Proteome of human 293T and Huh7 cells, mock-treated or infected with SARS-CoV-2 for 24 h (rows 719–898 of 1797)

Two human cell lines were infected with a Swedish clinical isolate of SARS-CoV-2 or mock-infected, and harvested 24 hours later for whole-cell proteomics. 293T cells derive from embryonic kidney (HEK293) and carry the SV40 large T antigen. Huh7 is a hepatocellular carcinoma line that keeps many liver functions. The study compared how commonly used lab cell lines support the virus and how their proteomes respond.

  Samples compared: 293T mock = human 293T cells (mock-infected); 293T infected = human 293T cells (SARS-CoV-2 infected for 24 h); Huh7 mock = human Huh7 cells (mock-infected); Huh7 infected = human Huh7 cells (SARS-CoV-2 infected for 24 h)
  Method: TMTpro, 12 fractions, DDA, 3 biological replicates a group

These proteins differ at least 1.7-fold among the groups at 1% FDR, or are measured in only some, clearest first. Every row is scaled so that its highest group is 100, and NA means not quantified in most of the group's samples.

| gene | description | 293T mock | 293T infected | Huh7 mock | Huh7 infected |
| --- | --- | --- | --- | --- | --- |
| C1GALT1 | Glycoprotein-N-acetylgalactosamine 3-beta-galactosyltransferase 1 | 45 | 44 | 100 | 99 |
| GBA2 | Non-lysosomal glucosylceramidase | 46 | 45 | 100 | 97 |
| SDF4 | 45 kDa calcium-binding protein | 49 | 46 | 97 | 100 |
| PM20D2 | Xaa-Arg dipeptidase | 100 | 100 | 47 | 49 |
| ELOVL1 | Very long chain fatty acid elongase 1 | 48 | 44 | 100 | 93 |
| NINJ1 | Ninjurin-1 | 34 | 37 | 100 | 77 |
| ITPKA | Inositol-trisphosphate 3-kinase A | 49 | 48 | 100 | 98 |
| GK2 | Glycerol kinase 2 | 41 | 41 | 97 | 100 |
| VWA1 | von Willebrand factor A domain-containing protein 1 | 41 | 38 | 80 | 100 |
| FLRT3 | Leucine-rich repeat transmembrane protein FLRT3 | 41 | 39 | 100 | 96 |
| NAA15 | N-alpha-acetyltransferase 15, NatA auxiliary subunit | 100 | 99 | 45 | 46 |
| TLE4 | Transducin-like enhancer protein 4 | 99 | 100 | 33 | 35 |
| MYDGF | Myeloid-derived growth factor | 44 | 43 | 100 | 97 |
| LRP10 | Low-density lipoprotein receptor-related protein 10 | 43 | 41 | 87 | 100 |
| MCUB | Calcium uniporter regulatory subunit MCUb, mitochondrial | 100 | 96 | 39 | 38 |
| SLC4A7 | Sodium bicarbonate cotransporter 3 | 48 | 47 | 100 | 95 |
| SERPINF1 | Pigment epithelium-derived factor | 44 | 46 | 93 | 100 |
| APRT | Adenine phosphoribosyltransferase | 100 | 99 | 43 | 45 |
| GLOD4 | Glyoxalase domain-containing protein 4 | 94 | 100 | 44 | 45 |
| PCBP4 | Poly(rC)-binding protein 4 | 34 | 34 | 93 | 100 |
| CPD | Carboxypeptidase D | 47 | 46 | 100 | 100 |
| LACTB | Serine beta-lactamase-like protein LACTB, mitochondrial | 42 | 44 | 100 | 90 |
| GANAB | Neutral alpha-glucosidase AB | 48 | 44 | 100 | 98 |
| SLC12A4 | Solute carrier family 12 member 4 | 45 | 47 | 100 | 97 |
| MVK | Mevalonate kinase | 46 | 47 | 98 | 100 |
| PRKCSH | Glucosidase 2 subunit beta | 46 | 42 | 100 | 96 |
| EFNA1 | Ephrin-A1 | 37 | 44 | 85 | 100 |
| PGPEP1 | Pyroglutamyl-peptidase 1 | 44 | 42 | 100 | 97 |
| LAMA5 | Laminin subunit alpha-5 | 47 | 46 | 96 | 100 |
| CAD | Multifunctional protein CAD | 100 | 100 | 47 | 47 |
| KHDRBS3 | KH domain-containing, RNA-binding, signal transduction-associated protein 3 | 100 | 93 | 51 | 46 |
| HMGCS1 | Hydroxymethylglutaryl-CoA synthase, cytoplasmic | 46 | 51 | 98 | 100 |
| ETFB | Electron transfer flavoprotein subunit beta | 47 | 45 | 100 | 98 |
| SIL1 | Nucleotide exchange factor SIL1 | 46 | 45 | 100 | 96 |
| SEC61A1 | Protein transport protein Sec61 subunit alpha isoform 1 | 45 | 44 | 100 | 96 |
| TNFRSF10D | Tumor necrosis factor receptor superfamily member 10D | 39 | 36 | 100 | 92 |
| APOOL | MICOS complex subunit MIC27 | 100 | 99 | 47 | 48 |
| MIF | Macrophage migration inhibitory factor | 79 | 100 | 30 | 29 |
| ATP7B | Copper-transporting ATPase 2 | 48 | 47 | 100 | 96 |
| CD81 | CD81 antigen | 100 | 95 | 47 | 50 |
| TRIM9 | E3 ubiquitin-protein ligase TRIM9 | 100 | 99 | 40 | 43 |
| TMEM248 | Transmembrane protein 248 | 44 | 41 | 100 | 95 |
| EIF1AD | Probable RNA-binding protein EIF1AD | 91 | 100 | 45 | 48 |
| EFL1 | Elongation factor-like GTPase 1 | 97 | 100 | 46 | 47 |
| TMED4 | Transmembrane emp24 domain-containing protein 4 | 48 | 46 | 100 | 98 |
| PHYHIPL | Phytanoyl-CoA hydroxylase-interacting protein-like | 39 | 37 | 94 | 100 |
| CHORDC1 | Cysteine and histidine-rich domain-containing protein 1 | 100 | 100 | 48 | 49 |
| DNAJC16 | DnaJ homolog subfamily C member 16 | 48 | 47 | 100 | 94 |
| THNSL1 | Threonine synthase-like 1 | 49 | 48 | 100 | 97 |
| UBA1 | Ubiquitin-like modifier-activating enzyme 1 | 100 | 98 | 45 | 47 |
| TMED9 | Transmembrane emp24 domain-containing protein 9 | 45 | 47 | 98 | 100 |
| CCDC138 | Coiled-coil domain-containing protein 138 | 100 | 93 | 43 | 48 |
| AKR1C1 | Aldo-keto reductase family 1 member C1 | 37 | 41 | 100 | 87 |
| COBLL1 | Cordon-bleu protein-like 1 | 46 | 45 | 100 | 95 |
| CYB5R1 | NADH-cytochrome b5 reductase 1 | 52 | 47 | 100 | 95 |
| KIF1A | Kinesin-like protein KIF1A | 97 | 100 | 44 | 44 |
| NUDCD2 | NudC domain-containing protein 2 | 100 | 99 | 42 | 44 |
| PDE3B | cGMP-inhibited 3',5'-cyclic phosphodiesterase 3B | 48 | 46 | 100 | 91 |
| ZNF330 | Zinc finger protein 330 | 94 | 100 | 50 | 47 |
| FKBP3 | Peptidyl-prolyl cis-trans isomerase FKBP3 | 100 | 100 | 42 | 43 |
| AP1S2 | AP-1 complex subunit sigma-2 | 93 | 100 | 36 | 30 |
| HMBS | Porphobilinogen deaminase | 93 | 100 | 44 | 45 |
| PLD6 | Mitochondrial cardiolipin hydrolase | 100 | 99 | 41 | 41 |
| TBCD | Tubulin-specific chaperone D | 100 | 99 | 46 | 47 |
| ERLIN2 | Erlin-2 | 43 | 45 | 100 | 92 |
| CNST | Consortin | 43 | 44 | 100 | 99 |
| ITGB5 | Integrin beta-5 | 47 | 46 | 100 | 100 |
| IFT81 | Intraflagellar transport protein 81 homolog | 92 | 100 | 46 | 43 |
| ATAT1 | Alpha-tubulin N-acetyltransferase 1 | 98 | 100 | 43 | 46 |
| PTK7 | Inactive tyrosine-protein kinase 7 | 99 | 100 | 48 | 48 |
| CLGN | Calmegin | 46 | 43 | 100 | 99 |
| SPC25 | Kinetochore protein Spc25 | 98 | 100 | 45 | 46 |
| DNAJC7 | DnaJ homolog subfamily C member 7 | 100 | 99 | 48 | 50 |
| SESN2 | Sestrin-2 | 100 | 94 | 39 | 44 |
| SIRT1 | NAD-dependent protein deacetylase sirtuin-1 | 100 | 99 | 46 | 47 |
| TFAP2A | Transcription factor AP-2-alpha | 100 | 96 | 45 | 46 |
| TMEM245 | Transmembrane protein 245 | 53 | 48 | 100 | 99 |
| TRAF4 | TNF receptor-associated factor 4 | 47 | 47 | 93 | 100 |
| ACSS1 | Acetyl-coenzyme A synthetase 2-like, mitochondrial | 100 | 97 | 42 | 41 |
| RAB1A | Ras-related protein Rab-1A | 43 | 44 | 100 | 94 |
| ROBO1 | Roundabout homolog 1 | 52 | 47 | 95 | 100 |
| SLC25A21 | Mitochondrial 2-oxodicarboxylate carrier | 98 | 100 | 47 | 44 |
| MYLK | Myosin light chain kinase, smooth muscle | 52 | 47 | 98 | 100 |
| P4HA1 | Prolyl 4-hydroxylase subunit alpha-1 | 47 | 47 | 100 | 95 |
| MAVS | Mitochondrial antiviral-signaling protein | 51 | 49 | 100 | 98 |
| JAGN1 | Protein jagunal homolog 1 | 46 | 44 | 100 | 93 |
| GOLGA1 | Golgin subfamily A member 1 | 46 | 51 | 96 | 100 |
| SURF4 | Surfeit locus protein 4 | 41 | 40 | 100 | 92 |
| GSTM4 | Glutathione S-transferase Mu 4 | 46 | 43 | 100 | 98 |
| CBR3 | Carbonyl reductase [NADPH] 3 | 96 | 100 | 42 | 45 |
| TPM2 | Tropomyosin beta chain | 45 | 45 | 86 | 100 |
| HERPUD1 | Homocysteine-responsive endoplasmic reticulum-resident ubiquitin-like domain member 1 protein | 48 | 44 | 97 | 100 |
| YWHAQ | 14-3-3 protein theta | 100 | 94 | 46 | 47 |
| WDR41 | WD repeat-containing protein 41 | 100 | 97 | 49 | 50 |
| AHNAK | Neuroblast differentiation-associated protein AHNAK | 50 | 49 | 98 | 100 |
| ACOX3 | Peroxisomal acyl-coenzyme A oxidase 3 | 49 | 49 | 97 | 100 |
| CLIP2 | CAP-Gly domain-containing linker protein 2 | 42 | 44 | 90 | 100 |
| ATP13A1 | Endoplasmic reticulum transmembrane helix translocase | 46 | 45 | 100 | 95 |
| HMGB2 | High mobility group protein B2 | 97 | 100 | 46 | 47 |
| TRIM65 | E3 ubiquitin-protein ligase TRIM65 | 94 | 100 | 46 | 45 |
| ETFA | Electron transfer flavoprotein subunit alpha, mitochondrial | 47 | 45 | 100 | 96 |
| SYPL1 | Synaptophysin-like protein 1 | 40 | 42 | 100 | 100 |
| CNPY2 | Protein canopy homolog 2 | 45 | 46 | 99 | 100 |
| VASP | Vasodilator-stimulated phosphoprotein | 50 | 50 | 95 | 100 |
| ZIC5 | Zinc finger protein ZIC 5 | 100 | 100 | 42 | 43 |
| CRAT | Carnitine O-acetyltransferase | 45 | 46 | 100 | 93 |
| SLC2A1 | Solute carrier family 2, facilitated glucose transporter member 1 | 46 | 45 | 100 | 89 |
| SSR3 | Translocon-associated protein subunit gamma | 36 | 41 | 100 | 92 |
| PCYT2 | Ethanolamine-phosphate cytidylyltransferase | 48 | 49 | 100 | 98 |
| DUSP6 | Dual specificity protein phosphatase 6 | 31 | 36 | 86 | 100 |
| SUMF1 | Formylglycine-generating enzyme | 47 | 45 | 100 | 99 |
| GJB1 | Gap junction beta-1 protein | 45 | 44 | 100 | 96 |
| KIAA1217 | Sickle tail protein homolog | 50 | 47 | 99 | 100 |
| LRCH2 | Leucine-rich repeat and calponin homology domain-containing protein 2 | 89 | 100 | 38 | 40 |
| CDC42EP1 | Cdc42 effector protein 1 | 52 | 50 | 100 | 100 |
| AASDHPPT | L-aminoadipate-semialdehyde dehydrogenase-phosphopantetheinyl transferase | 94 | 100 | 46 | 45 |
| BDH1 | D-beta-hydroxybutyrate dehydrogenase, mitochondrial | 40 | 41 | 99 | 100 |
| E2F3 | Transcription factor E2F3 | 100 | 99 | 47 | 51 |
| FN3K | Fructosamine-3-kinase | 44 | 44 | 100 | 96 |
| TRAPPC11 | Trafficking protein particle complex subunit 11 | 93 | 100 | 44 | 47 |
| CHM | Rab proteins geranylgeranyltransferase component A 1 | 96 | 100 | 48 | 47 |
| SLC49A4 | Solute carrier family 49 member 4 | 50 | 45 | 99 | 100 |
| GABARAPL2 | Gamma-aminobutyric acid receptor-associated protein-like 2 | 95 | 100 | 49 | 51 |
| MAPK3 | Mitogen-activated protein kinase 3 | 96 | 100 | 45 | 43 |
| RANBP1 | Ran-specific GTPase-activating protein | 94 | 100 | 47 | 49 |
| PPM1G | Protein phosphatase 1G | 93 | 100 | 48 | 50 |
| AK3 | GTP:AMP phosphotransferase AK3, mitochondrial | 52 | 49 | 95 | 100 |
| UPRT | Uracil phosphoribosyltransferase homolog | 100 | 99 | 47 | 44 |
| HACD2 | Very-long-chain (3R)-3-hydroxyacyl-CoA dehydratase 2 | 30 | 44 | 100 | 88 |
| TFB2M | Dimethyladenosine transferase 2, mitochondrial | 44 | 41 | 100 | 98 |
| CBX5 | Chromobox protein homolog 5 | 48 | 48 | 98 | 100 |
| IFT27 | Intraflagellar transport protein 27 homolog | 99 | 100 | 49 | 49 |
| ZNF622 | Cytoplasmic 60S subunit biogenesis factor ZNF622 | 91 | 100 | 51 | 50 |
| VKORC1L1 | Vitamin K epoxide reductase complex subunit 1-like protein 1 | 49 | 45 | 100 | 91 |
| TRPS1 | Zinc finger transcription factor Trps1 | 97 | 100 | 46 | 47 |
| TMEM87A | Transmembrane protein 87A | 45 | 45 | 94 | 100 |
| SPAG9 | C-Jun-amino-terminal kinase-interacting protein 4 | 100 | 99 | 49 | 49 |
| PLBD2 | Putative phospholipase B-like 2 | 53 | 50 | 100 | 97 |
| PROS1 | Vitamin K-dependent protein S | 44 | 48 | 90 | 100 |
| STX18 | Syntaxin-18 | 50 | 49 | 100 | 96 |
| CDC37 | Hsp90 co-chaperone Cdc37 | 96 | 100 | 46 | 48 |
| ESYT1 | Extended synaptotagmin-1 | 48 | 48 | 100 | 95 |
| KLHL7 | Kelch-like protein 7 | 53 | 48 | 98 | 100 |
| GRHPR | Glyoxylate reductase/hydroxypyruvate reductase | 51 | 50 | 100 | 96 |
| FBLN1 | Fibulin-1 | 47 | 46 | 100 | 98 |
| DECR2 | Peroxisomal 2,4-dienoyl-CoA reductase [(3E)-enoyl-CoA-producing] | 50 | 51 | 100 | 98 |
| TLE3 | Transducin-like enhancer protein 3 | 96 | 100 | 50 | 50 |
| PLXNB2 | Plexin-B2 | 50 | 51 | 100 | 97 |
| CHMP2A | Charged multivesicular body protein 2a | 100 | 97 | 47 | 48 |
| TST | Thiosulfate sulfurtransferase | 50 | 49 | 100 | 96 |
| PCDHGB1 | Protocadherin gamma-B1 | 43 | 43 | 89 | 100 |
| RALY | RNA-binding protein Raly | 46 | 46 | 100 | 96 |
| CYP27A1 | Sterol 26-hydroxylase, mitochondrial | 51 | 52 | 100 | 97 |
| DENR | Density-regulated protein | 95 | 100 | 46 | 50 |
| PANK4 | 4'-phosphopantetheine phosphatase | 95 | 100 | 50 | 52 |
| F11R | Junctional adhesion molecule A | 42 | 45 | 91 | 100 |
| FKBP4 | Peptidyl-prolyl cis-trans isomerase FKBP4 | 100 | 98 | 48 | 49 |
| GALNT5 | Polypeptide N-acetylgalactosaminyltransferase 5 | 42 | 45 | 100 | 94 |
| ZDBF2 | DBF4-type zinc finger-containing protein 2 | 52 | 48 | 100 | 94 |
| THG1L | Probable tRNA(His) guanylyltransferase | 99 | 100 | 50 | 54 |
| WDR54 | WD repeat-containing protein 54 | 100 | 98 | 45 | 46 |
| TAPBP | Tapasin | 100 | 96 | 47 | 55 |
| SFT2D3 | Vesicle transport protein SFT2C | 49 | 48 | 98 | 100 |
| DTNBP1 | Dysbindin | 95 | 100 | 46 | 47 |
| FBLIM1 | Filamin-binding LIM protein 1 | 48 | 49 | 89 | 100 |
| DNAJC25 | DnaJ homolog subfamily C member 25 | 47 | 47 | 100 | 95 |
| GPD2 | Glycerol-3-phosphate dehydrogenase, mitochondrial | 50 | 48 | 100 | 93 |
| PROM1 | Prominin-1 | 48 | 46 | 100 | 92 |
| SRSF8 | Serine/arginine-rich splicing factor 8 | 100 | 98 | 48 | 49 |
| TFRC | Transferrin receptor protein 1 | 49 | 51 | 100 | 97 |
| MGLL | Monoglyceride lipase | 50 | 54 | 100 | 93 |
| RCN1 | Reticulocalbin-1 | 98 | 100 | 49 | 49 |
| DAG1 | Dystroglycan 1 | 55 | 50 | 94 | 100 |
| CEP44 | Centrosomal protein of 44 kDa | 88 | 100 | 41 | 44 |
| HOXA5 | Homeobox protein Hox-A5 | 100 | 86 | 42 | 42 |
| IGF1R | Insulin-like growth factor 1 receptor | 100 | 92 | 49 | 48 |
| OXSM | 3-oxoacyl-[acyl-carrier-protein] synthase, mitochondrial | 50 | 50 | 100 | 94 |
| MPC2 | Mitochondrial pyruvate carrier 2 | 50 | 48 | 100 | 94 |
| EEA1 | Early endosome antigen 1 | 52 | 51 | 93 | 100 |
| PALLD | Palladin | 99 | 100 | 51 | 53 |